**Metabolites of Plasmodium falciparum 3D7-infected red blood cells after treatment with compound 25, its inactive precursor or atovaquone (HILIC, positive mode)**

Trophozoite-stage P. falciparum 3D7 parasites in human red blood cells were magnet-purified and exposed for 5 h to a new heterospirocyclic antimalarial (compound 25), its inactive synthetic precursor PS027, atovaquone, or DMSO vehicle. Atovaquone inhibits the parasite mitochondrial cytochrome bc1 complex. This stops ubiquinone regeneration, which the pyrimidine enzyme dihydroorotate dehydrogenase needs. The parasite digests host haemoglobin in its food vacuole, releasing short peptides.

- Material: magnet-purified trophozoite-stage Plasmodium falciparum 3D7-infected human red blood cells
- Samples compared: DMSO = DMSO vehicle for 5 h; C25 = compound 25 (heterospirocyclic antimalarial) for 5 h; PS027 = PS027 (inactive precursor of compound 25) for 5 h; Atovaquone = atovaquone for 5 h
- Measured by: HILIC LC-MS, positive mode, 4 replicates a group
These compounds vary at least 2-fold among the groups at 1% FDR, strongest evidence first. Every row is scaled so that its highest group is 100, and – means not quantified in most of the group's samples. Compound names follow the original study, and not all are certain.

N-Carbamoylaspartic acid: DMSO = 2, C25 = 22, PS027 = 2, Atovaquone = 100; Val-Pro: DMSO = 100, C25 = 31, PS027 = 74, Atovaquone = 80; Ala-Phe-His-Met-Arg: DMSO = 56, C25 = 21, PS027 = 37, Atovaquone = 100; Glu-Ala-Val: DMSO = 100, C25 = 29, PS027 = 59, Atovaquone = 97; Trp-Pro: DMSO = 100, C25 = 32, PS027 = 65, Atovaquone = 86; Lys-Val: DMSO = 100, C25 = 33, PS027 = 74, Atovaquone = 79; Ala-Pro: DMSO = 100, C25 = 37, PS027 = 73, Atovaquone = 99; Arg-Asp-Gly-Ser: DMSO = 61, C25 = 27, PS027 = 54, Atovaquone = 100; Lysine: DMSO = 63, C25 = 30, PS027 = 51, Atovaquone = 100; Glu-Pro: DMSO = 100, C25 = 38, PS027 = 76, Atovaquone = 83.
Ala-Lys-Asp-Pro: DMSO = 100, C25 = 31, PS027 = 57, Atovaquone = 69; His-Leu: DMSO = 100, C25 = 39, PS027 = 73, Atovaquone = 66; Asp-Pro: DMSO = 100, C25 = 38, PS027 = 72, Atovaquone = 98; Lys-Pro: DMSO = 100, C25 = 38, PS027 = 68, Atovaquone = 91; Asn-Pro: DMSO = 100, C25 = 40, PS027 = 86, Atovaquone = 92; Leu-Ser: DMSO = 100, C25 = 42, PS027 = 80, Atovaquone = 79; Ala-Cys-Phe-Phe-Trp: DMSO = 100, C25 = 43, PS027 = 63, Atovaquone = 76; Gly-Pro: DMSO = 86, C25 = 43, PS027 = 100, Atovaquone = 62; Ala-Asp-Pro: DMSO = 100, C25 = 42, PS027 = 61, Atovaquone = 90; Leu-Pro: DMSO = 92, C25 = 45, PS027 = 100, Atovaquone = 49.
Asn-Gly-Pro-Pro: DMSO = 100, C25 = 45, PS027 = 72, Atovaquone = 85.

N-carbamoylaspartic acid, an early intermediate of de novo pyrimidine synthesis, is highest with atovaquone, moderately raised with compound 25 and low with DMSO or PS027. Many short peptides, mostly proline-containing, are lowest with compound 25. This fits reduced haemoglobin digestion, although peptide annotations rest on mass and retention time only. Extracts contain host red cell as well as parasite metabolites.